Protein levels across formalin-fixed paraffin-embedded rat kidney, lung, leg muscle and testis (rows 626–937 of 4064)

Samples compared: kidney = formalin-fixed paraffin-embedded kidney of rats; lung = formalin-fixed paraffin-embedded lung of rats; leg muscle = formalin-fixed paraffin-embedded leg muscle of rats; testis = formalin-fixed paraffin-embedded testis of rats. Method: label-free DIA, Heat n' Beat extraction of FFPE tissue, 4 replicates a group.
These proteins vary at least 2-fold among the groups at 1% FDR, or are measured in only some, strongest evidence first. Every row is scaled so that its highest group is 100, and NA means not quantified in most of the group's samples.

| gene | accession | kidney | lung | leg muscle | testis |
| --- | --- | --- | --- | --- | --- |
| Eno1 | P04764 | 100 | 16 | 45 | 31 |
| Mgp | P08494 | 85 | 100 | NA | 8 |
| Rbmxl2 | A0A8I6A7X4 | 33 | 25 | 10 | 100 |
| Tigar | A0A0G2K8S8 | 6 | 19 | 100 | 35 |
| Sfxn1 | Q63965 | 100 | 9 | 11 | 9 |
| Sdc4 | P34901 | 100 | 29 | NA | 6 |
| Slc7a5 | Q63016 | NA | 8 | NA | 100 |
| Cd44 | P26051 | 18 | 100 | 42 | 9 |
| Crym | Q9QYU4 | 100 | 2 | 6 | 21 |
| Serpina1 | P17475 | 16 | 100 | 24 | 16 |
| Dpp7 | Q9EPB1 | 100 | 24 | 30 | 15 |
| Hyi | F1LZJ4 | 100 | 35 | 20 | 16 |
| Dtna | A0A8I5ZQM2 | 15 | 43 | 100 | 11 |
| Uqcrc2 | P32551 | 100 | 13 | 89 | 28 |
| Epdr1 | Q5XII0 | NA | 24 | 100 | 10 |
| Dazap1 | A0A8J8XF56 | 20 | 23 | 8 | 100 |
| Hspe1 | P26772 | 100 | 13 | 18 | 28 |
| Lactb2 | Q561R9 | 100 | 10 | 16 | 11 |
| Lamc1 | F1MAA7 | 48 | 100 | 64 | 15 |
| MGC95210 | A0A8I6ABB9 | 3 | NA | NA | 100 |
| Mcpt1 | P09650 | 6 | 10 | 100 | 5 |
| Endog | Q3V5X8 | 58 | 8 | 100 | 7 |
| Gfus | G3V762 | 27 | 18 | 16 | 100 |
| Suclg1 | P13086 | 100 | 15 | 58 | 46 |
| Myo18a | A0A0G2JY08 | 59 | 60 | 100 | 8 |
| Fetub | Q9QX79 | 22 | 100 | 30 | 14 |
| Ddx39a | Q5U216 | 12 | 14 | 11 | 100 |
| Stim1 | P84903 | 13 | 31 | 100 | 71 |
| Sephs2 | A1A5S4 | 64 | 10 | 100 | 89 |
| Sptbn1 | G3V6S0 | 74 | 100 | 22 | 19 |
| Pcdh1 | A0A0G2K6T9 | 32 | 100 | 37 | 9 |
| Itga6 | A0A8I6AJE9 | 100 | 42 | 23 | 10 |
| Srl | A0A8I6G9C9 | NA | 2 | 100 | 5 |
| Uap1l1 | B5DEH4 | 100 | 24 | 10 | 11 |
| Sntb1 | A0A8I6GLN6 | 18 | 100 | 85 | 15 |
| Dnajb1 | D3ZUU5 | 21 | 25 | 8 | 100 |
| Atp5f1c | P35435 | 100 | 12 | 57 | 19 |
| Abi3bp | A0A8I6AGS4 | NA | 37 | 100 | 9 |
| Pycr3 | A0A8I5ZWY7 | 24 | 11 | 100 | 18 |
| Col15a1 | A0A0G2JV12 | 31 | 71 | 100 | 15 |
| Cyp4a3 | D3ZHZ6 | 100 | 5 | NA | NA |
| Nxn | A0A8I6A4C2 | 10 | 24 | 40 | 100 |
| Cnn1 | Q08290 | 5 | 100 | 37 | 24 |
| Ak2 | A0A0G2JSG6 | 100 | 17 | 20 | 35 |
| Ehbp1l1 | A0A0G2K6R8 | 8 | 25 | 100 | 23 |
| Cma1 | P50339 | NA | 20 | 100 | 4 |
| Ptms | P04550 | 100 | 96 | 29 | 13 |
| Gmps | Q4V7C6 | 25 | 17 | 21 | 100 |
| Entpd5 | Q6P6S9 | 100 | 8 | 19 | 15 |
| Cox7a2 | P35171 | 100 | 14 | 80 | 54 |
| Casq2 | A0A8I6A994 | NA | 5 | 100 | NA |
| H1-0 | P43278 | 74 | 100 | 41 | 17 |
| Rtn4ip1 | B2GUZ6 | 72 | 12 | 100 | 31 |
| Abhd10 | Q5I0K5 | 14 | 6 | NA | 100 |
| Myh7 | G3V8B0 | 2 | 10 | 100 | 3 |
| Myadm | Q6VBQ5 | 14 | 100 | 41 | 9 |
| Mtarc2 | O88994 | 100 | 17 | 16 | 46 |
| Atp5po | Q06647 | 100 | 13 | 64 | 18 |
| Matr3 | A0A0G2JSR7 | 26 | 24 | 18 | 100 |
| Stbd1 | Q5FVN1 | NA | 7 | 100 | NA |
| Nnt | A0A8I6AQG5 | 100 | 15 | 48 | 17 |
| Ablim1 | A0A8I6A592 | 100 | 73 | 47 | 11 |
| Lsp1 | A0A8I5ZYW3 | 29 | 100 | 32 | 3 |
| Nmes1 | Q5RK28 | NA | 3 | NA | 100 |
| Tufm | P85834 | 100 | 16 | 44 | 44 |
| Gfm1 | Q07803 | 100 | 15 | 57 | 22 |
| Tpm4 | P09495 | 35 | 81 | 100 | 7 |
| Ndufs2 | Q641Y2 | 100 | 14 | 80 | 19 |
| Tdrd7 | Q9R1R4 | 10 | 14 | 39 | 100 |
| Chchd6 | D4A7N1 | 35 | 13 | 14 | 100 |
| Acads | P15651 | 100 | 16 | 77 | 21 |
| Actg2 | P63269 | 8 | 30 | 100 | 20 |
| Ckap4 | D3ZH41 | 59 | 100 | 68 | 17 |
| Fscn1 | A0A8I6AK10 | 35 | 100 | 84 | 10 |
| Dnph1 | O35820 | 15 | 21 | 12 | 100 |
| Fxr1 | A0A8I6AM03 | 18 | 17 | 57 | 100 |
| Ttc21b | D4A333 | 9 | 8 | NA | 100 |
| Pah | P04176 | 100 | NA | NA | 11 |
| Acaa2 | G3V9U2 | 100 | 14 | 44 | 37 |
| Cisd1 | B0K020 | 100 | 13 | 49 | 63 |
| Mtch2 | A0A0G2K7P7 | 38 | 18 | 33 | 100 |
| Pdxk | G3V647 | 100 | 15 | 8 | 16 |
| Hspb7 | F7FKI8 | NA | 4 | 100 | NA |
| Serping1 | Q6P734 | 43 | 100 | 33 | 15 |
| Uqcrfs1 | P20788 | 93 | 15 | 100 | 34 |
| Shmt1 | Q6TXG7 | 100 | 24 | 20 | 34 |
| Anxa6 | A0A8I5ZMD4 | 31 | 100 | 79 | 20 |
| Serpina3n | P09006 | 28 | 100 | 48 | 14 |
| Tpm1 | A0A8I6A156 | 10 | 29 | 100 | 13 |
| Flot1 | Q9Z1E1 | 77 | 100 | 88 | 14 |
| Cfb | G3V615 | 23 | 100 | 24 | 15 |
| Jup | Q6P0K8 | 32 | 100 | 11 | 10 |
| Ldhal6b | Q7TNA8 | 5 | 10 | 100 | 3 |
| Serpina4 | A0A8I5ZZZ2 | 30 | 100 | 43 | 14 |
| Tpm3 | Q63610 | 20 | 28 | 100 | 10 |
| Ndufb1 | P0DN35 | 94 | 11 | 100 | 25 |
| Ckb | P07335 | 89 | 100 | 80 | 17 |
| Chrac1 | D3ZAR9 | 13 | 15 | 7 | 100 |
| Ndufb4 | A0A8I5ZPY8 | 100 | 11 | 67 | 15 |
| Vps13a | A0A8I5ZJJ9 | 26 | 16 | 14 | 100 |
| Tbca | Q6PEC1 | 26 | 16 | 15 | 100 |
| Aldh1a3 | Q8K4D8 | 24 | 100 | 71 | 8 |
| Esam | Q6AYD4 | 24 | 100 | 35 | 7 |
| Ythdc1 | Q9QY02 | 10 | 12 | 100 | 36 |
| Ndufb6 | A0A8I6GCX1 | 100 | 12 | 70 | 24 |
| Anxa5 | P14668 | 35 | 100 | 18 | 20 |
| Abcb8 | Q5RKI8 | 100 | 11 | 52 | 13 |
| Col6a1 | D3ZUL3 | 20 | 100 | 85 | 26 |
| Ndufb10 | D4A0T0 | 100 | 15 | 85 | 24 |
| Pdlim2 | Q6AYD6 | 11 | 100 | 20 | 7 |
| Cluh | A0A0U1RRV5 | 100 | 12 | 59 | 41 |
| Kank2 | D3ZD05 | 19 | 100 | 35 | 13 |
| Mypn | A0A0G2K046 | 27 | 100 | 63 | 14 |
| Clic4 | G3V8C4 | 100 | 58 | 20 | 9 |
| Obscn | A0A0G2JUP3 | 21 | 3 | 100 | 4 |
| Amt | A0A8I6A0K6 | 100 | 9 | NA | NA |
| Atp5pd | P31399 | 100 | 15 | 76 | 17 |
| Tcp1 | P28480 | 27 | 23 | 21 | 100 |
| Padi2 | P20717 | NA | 8 | 100 | 9 |
| Qdpr | P11348 | 100 | 15 | 34 | 30 |
| Apoc2 | G3V8D4 | 22 | 100 | NA | 8 |
| Eif4g3 | A0A8I6APR0 | 18 | 21 | 21 | 100 |
| Crp | P48199 | 20 | 100 | 27 | 14 |
| Sucla2 | F1LM47 | 100 | 14 | 82 | 68 |
| Cycs | P62898 | 100 | 16 | 57 | 21 |
| Col4a2 | A0A8I6AVZ9 | 73 | 100 | 69 | 14 |
| Aldh9a1 | A0A8I6AQJ5 | 100 | 20 | 20 | 40 |
| Pdhx | A0A0G2JZH8 | 81 | 15 | 100 | 52 |
| Dnaaf5 | G3V943 | 13 | 24 | NA | 100 |
| Coq3 | Q63159 | 70 | 10 | 100 | 44 |
| Ctnnd1 | A0A0G2JXM1 | 58 | 100 | 14 | 17 |
| Pdcd2l | D3ZSC2 | 12 | 12 | 20 | 100 |
| Letm1 | Q5XIN6 | 100 | 27 | 50 | 17 |
| Pi4ka | O08662 | 11 | 11 | 100 | 11 |
| Sfnl1 | Q5EBB0 | 5 | 7 | NA | 100 |
| Tmod1 | P70567 | 9 | 33 | 100 | 26 |
| Gsto1 | Q9Z339 | 100 | 17 | 33 | 34 |
| Fmod | P50609 | 6 | 50 | 27 | 100 |
| Ndufa12 | F1LXA0 | 100 | 13 | 73 | 20 |
| P4ha2 | A0A8I6ACJ4 | 15 | 54 | 100 | 55 |
| Pgm2 | F7FLB2 | 37 | 100 | 24 | 17 |
| Vtn | Q7TQ11 | 37 | 100 | 39 | 16 |
| Arsb | P50430 | 100 | 29 | 13 | 17 |
| Cox4i1 | P10888 | 100 | 14 | 62 | 37 |
| Adsl | A0A8I5ZTN5 | 18 | 16 | 100 | 17 |
| Txnrd2 | Q9Z0J5 | 100 | 13 | 35 | 37 |
| Cox5b | P12075 | 100 | 11 | 75 | 35 |
| Cct2 | Q5XIM9 | 29 | 26 | 23 | 100 |
| Epn1 | O88339 | 11 | 8 | 100 | 7 |
| Tnks1bp1 | D3ZF26 | 27 | 100 | 31 | 11 |
| Calb1 | P07171 | 100 | NA | NA | 7 |
| Cct4 | Q7TPB1 | 27 | 28 | 21 | 100 |
| Neu1 | Q99PW3 | 100 | 21 | 13 | 7 |
| Ivd | P12007 | 100 | 24 | 43 | 17 |
| Prkg1 | A0A8I6A9E8 | 27 | 100 | NA | 10 |
| C4b | Q6MG90 | 14 | 80 | 100 | 15 |
| Aspn | M0R5F1 | 8 | 18 | 100 | 6 |
| Cox6c2 | P11951 | 100 | 14 | 76 | 41 |
| Tmem256 | F1LYI7 | 100 | 21 | 29 | 9 |
| Flna | C0JPT7 | 20 | 100 | 34 | 13 |
| Slc25a10 | O89035 | 100 | 6 | 56 | 10 |
| Apoa4 | P02651 | 58 | 100 | 26 | 14 |
| Hsd11b2 | P50233 | 100 | 5 | NA | NA |
| Ecm1 | Q62894 | 18 | 42 | 100 | 8 |
| Marcksl1 | Q9EPH2 | 12 | 18 | NA | 100 |
| Myl12a | A0A8I5ZNJ5 | 42 | 100 | 32 | 11 |
| Mt-co2 | P00406 | 100 | 11 | 85 | 36 |
| B2m | P07151 | 42 | 100 | 25 | 12 |
| Sh3glb1 | Q6AYE2 | 20 | 54 | 36 | 100 |
| Pdcd5 | M0RAY1 | 18 | 25 | 36 | 100 |
| Palld | A0A8I5ZQM3 | 30 | 100 | 100 | 15 |
| Nudc | Q63525 | 24 | 32 | 13 | 100 |
| Atp5mk | Q9JJW3 | 98 | 16 | 100 | 33 |
| Rdh11 | A0A8I6G5Z7 | 14 | 19 | NA | 100 |
| Fam221b | A0A8I6AE59 | NA | 100 | NA | 7 |
| Lrrc46 | Q6AXZ2 | NA | 4 | NA | 100 |
| Prxl2a | Q6AXX6 | 10 | 23 | 16 | 100 |
| Sntb2 | D3ZMX6 | 72 | 100 | 33 | 18 |
| Arrb1 | A0A8I6G7K6 | 35 | 100 | 19 | 9 |
| Zfp385a | A0A0G2K3Y0 | NA | 7 | NA | 100 |
| Flot2 | Q9Z2S9 | 78 | 100 | 93 | 18 |
| Coro1c | A0A8I6ANC4 | 42 | 100 | 35 | 15 |
| Dhrs7 | A0A8I5ZN24 | 11 | 59 | 46 | 100 |
| Ndufs7 | A0A8I6AES7 | 100 | 14 | 87 | 17 |
| Xdh | F1LQS6 | 72 | 100 | 42 | 18 |
| Nipsnap2 | Q5RK08 | 34 | 20 | 100 | 13 |
| Mrps18b | F6Q5K7 | 100 | 10 | 55 | 55 |
| Uchl3 | Q91Y78 | 19 | 21 | 28 | 100 |
| Igg-2a | P20760 | 22 | 100 | 48 | 17 |
| Cct5 | Q68FQ0 | 27 | 25 | 21 | 100 |
| Pdhb | P49432 | 97 | 14 | 100 | 40 |
| Thy1 | A0A8L2Q3U4 | 70 | 23 | 100 | 10 |
| Map1b | P15205 | 10 | 44 | 47 | 100 |
| Klhl41 | Q9ER30 | NA | NA | 100 | 2 |
| Col6a2 | A0A8I6ALT7 | 22 | 100 | 82 | 28 |
| Itih3 | A0A8I6GKX5 | 28 | 100 | 41 | 14 |
| P20759 | P20759 | 20 | 100 | 40 | 14 |
| Slc25a4 | Q05962 | 49 | 11 | 100 | 12 |
| Psma7 | A0A8I6ASC7 | 16 | 16 | 100 | 14 |
| Tmsb10 | P63312 | 10 | 50 | 32 | 100 |
| Slc39a4 | A0JPN2 | NA | 100 | NA | 6 |
| Fkbp4 | Q9QVC8 | 39 | 29 | 20 | 100 |
| Glrx3 | Q9JLZ1 | 24 | 18 | 30 | 100 |
| Cyc1 | D3ZFQ8 | 81 | 14 | 100 | 29 |
| Ccdc158 | D3ZHH5 | NA | NA | 100 | 8 |
| Tubb3 | Q4QRB4 | 22 | 29 | 19 | 100 |
| Endod1 | D3ZIP8 | 57 | 100 | NA | 13 |
| Ndufb3 | A0A8I5Y9A4 | 100 | 14 | 72 | 25 |
| Galk2 | Q5XIG6 | 100 | 37 | 25 | 13 |
| Ppfia3 | A0A8I5XV57 | 4 | NA | 100 | NA |
| Hspa2 | P14659 | 14 | 12 | 19 | 100 |
| Gsta1 | P00502 | 100 | NA | NA | 11 |
| Cct3 | Q6P502 | 29 | 25 | 22 | 100 |
| Gla | D3ZJF9 | 100 | 46 | 13 | 44 |
| Dnpep | A0A8I6A8L3 | 33 | 24 | 21 | 100 |
| Cct7 | A0A8I6AR12 | 29 | 24 | 23 | 100 |
| Tgfb1i1 | Q99PD6 | 17 | 100 | 20 | 13 |
| Phospho1 | A0A8I6A6B0 | NA | 9 | 100 | 20 |
| Capza2 | Q3T1K5 | 31 | 45 | 100 | 18 |
| Asl | P20673 | 100 | 14 | 9 | 32 |
| Tkt | P50137 | 100 | 42 | 16 | 25 |
| Enpp3 | P97675 | 100 | 18 | 53 | 10 |
| Atp6v1h | A0A8I5ZQ24 | 100 | 21 | 8 | 27 |
| Smpdl3b | Q4V7D9 | 16 | 35 | 100 | 70 |
| Ndufa5 | Q63362 | 100 | 12 | 72 | 22 |
| Cand1 | P97536 | 29 | 36 | 18 | 100 |
| Krt7 | G3V712 | 13 | 100 | NA | NA |
| Plek | Q4KM33 | 7 | 100 | NA | NA |
| Olfml1 | Q66H86 | 47 | 100 | 43 | 13 |
| Dync2i2 | A0A0G2QC64 | 5 | NA | NA | 100 |
| Ppp1r14a | Q99MC0 | 8 | 100 | NA | 18 |
| Fdx1 | P24483 | 67 | 20 | 20 | 100 |
| Csrp2 | Q62908 | 100 | 10 | 16 | 18 |
| Ruvbl2 | G3V8T5 | 20 | 27 | 17 | 100 |
| Krt19 | Q63279 | 12 | 100 | 34 | 10 |
| Gk2 | A0A8I6AQ25 | 100 | 15 | 40 | 65 |
| Dpysl4 | Q62951 | 4 | 92 | NA | 100 |
| Pspc1 | Q4KLH4 | 17 | 13 | 14 | 100 |
| Slc25a11 | G3V6H5 | 100 | 18 | 77 | 14 |
| Ppt1 | P45479 | 14 | 32 | 16 | 100 |
| Ephx1 | P07687 | 100 | 40 | 15 | 64 |
| Acot8 | Q8VHK0 | 100 | 13 | NA | 27 |
| Gbp7 | D3ZV82 | 34 | 100 | 45 | 16 |
| Ppp3ca | P63329 | 23 | 56 | 100 | 19 |
| Pgpep1 | Q76IC5 | 100 | 19 | NA | 4 |
| Ndufa9 | Q5BK63 | 100 | 13 | 77 | 18 |
| Atp5me | P29419 | 100 | 17 | 99 | 30 |
| Csrp1 | P47875 | 22 | 100 | 24 | 13 |
| Rbm47 | Q66H68 | 100 | 12 | NA | 15 |
| RT1-Bb | P29826 | 39 | 100 | 80 | 6 |
| Fuca1 | P17164 | 54 | 14 | 16 | 100 |
| Me3 | A0A8I6AK15 | 30 | NA | 100 | 12 |
| Ndufs6 | M0RAX2 | 100 | 16 | 94 | 20 |
| Ctnnb1 | A0A0G2JT93 | 73 | 100 | 18 | 17 |
| Cfd | P32038 | 73 | 81 | 100 | 16 |
| Ppp1r7 | A0A8I6AM99 | 23 | 31 | 25 | 100 |
| Bag6 | Q6MG49 | 19 | 18 | 22 | 100 |
| Ndufa10 | Q561S0 | 100 | 16 | 87 | 19 |
| Grpel1 | P97576 | 100 | 20 | 18 | 43 |
| Epb42 | A0A8I5ZZB1 | 14 | 100 | 90 | 20 |
| Speg | Q63638 | NA | 4 | 100 | NA |
| ENSRNOG00000065518 | A0A8I6ASH7 | 100 | 18 | 57 | 29 |
| Gpd2 | P35571 | 21 | 33 | 100 | 96 |
| Mcee | A0A8I5YC26 | 100 | 18 | 27 | 16 |
| Ndufs4 | Q5XIF3 | 100 | 18 | 95 | 17 |
| Fyttd1 | Q7TQ84 | 10 | 17 | NA | 100 |
| Idh3B | Q68FX0 | 83 | 19 | 100 | 24 |
| Sncb | A0A8I6ATA5 | NA | 12 | NA | 100 |
| Myoz2 | A0A0G2KAQ5 | NA | 4 | 100 | NA |
| Ndufa6 | D4A3V2 | 100 | 11 | 82 | 16 |
| Mthfd1 | P27653 | 100 | 23 | 35 | 24 |
| Mecp2 | A0A8I6ABA1 | 63 | 100 | 43 | 18 |
| Tf | Q7TMC7 | 22 | 100 | 32 | 20 |
| Serpinb9 | Q6AYF8 | 17 | 100 | 15 | 13 |
| Pbp2 | M0RB80 | 5 | NA | NA | 100 |
| Ces1f | A0A8I5ZUX9 | 100 | 30 | 7 | 13 |
| Tax1bp3 | A0A8I6AHG0 | 39 | 100 | 10 | 14 |
| Mea1 | Q5FVH7 | 10 | 13 | NA | 100 |
| Cd47 | P97829 | 31 | 100 | 19 | 16 |
| Aprt | P36972 | 83 | 100 | 40 | 18 |
| Rnf126 | A0A8I6GM09 | 14 | 15 | 16 | 100 |
| Ctsb | Q6IN22 | 100 | 30 | 27 | 18 |
| Atp5f1d | G3V7Y3 | 100 | 14 | 80 | 20 |
| Mthfs | A0A8I6AG23 | 100 | 19 | 11 | 35 |
| Ces1dl1 | Q68G49 | 7 | 100 | 17 | 56 |
| Gnao1 | A0A8I5ZT81 | 17 | 100 | 53 | 68 |
| Ostf1 | Q6P686 | 51 | 100 | 35 | 11 |
| Pecr | Q9WVK3 | 100 | 21 | 14 | 15 |
| Pdlim1 | P52944 | 28 | 89 | 100 | 20 |
| Rcn2 | A0A8L2QBI0 | 16 | 28 | 28 | 100 |
| Lgals3 | P08699 | 15 | 90 | 49 | 100 |
| Tuba8 | Q6AY56 | 5 | 21 | 100 | 76 |
| Myzap | Q5EB94 | NA | 100 | NA | 13 |
| Ltbp4 | A0A0G2K588 | 15 | 100 | 46 | 42 |
| Lasp1 | Q99MZ8 | 71 | 100 | 25 | 18 |
| Rcn3 | I6L9G5 | 23 | 70 | 100 | 19 |
| Serpina3k | P05545 | 17 | 100 | 33 | 16 |
| Nid1 | F1LM84 | 59 | 100 | 74 | 19 |
| Myo1b | Q05096 | 20 | 100 | 18 | 11 |
| Cox6a1 | P10818 | 100 | 11 | NA | 80 |
| Lrpap1 | Q99068 | 100 | 18 | 14 | 26 |
| Map7d1 | A0A8I5ZM56 | 24 | 95 | 100 | 15 |
| Hexa | Q641X3 | 100 | 18 | NA | 25 |
| Lpcat1 | Q1HAQ0 | NA | 100 | NA | 5 |
| Myh9 | A0A8I6AKW5 | 37 | 100 | 29 | 10 |
| Phkg1 | P13286 | 10 | 22 | 100 | NA |
| Cct8 | D4ACB8 | 31 | 26 | 25 | 100 |
| Idh3g | A0A0G2K4Q0 | 84 | 19 | 100 | 21 |
| Lad1 | G3V779 | 100 | 13 | NA | NA |
| Ndufab1 | D3ZF13 | 100 | 16 | 81 | 42 |
| Parp3 | A0A8J8XBZ3 | 58 | 100 | 57 | 15 |
| Atp2a2 | P11507 | 23 | 19 | 100 | 18 |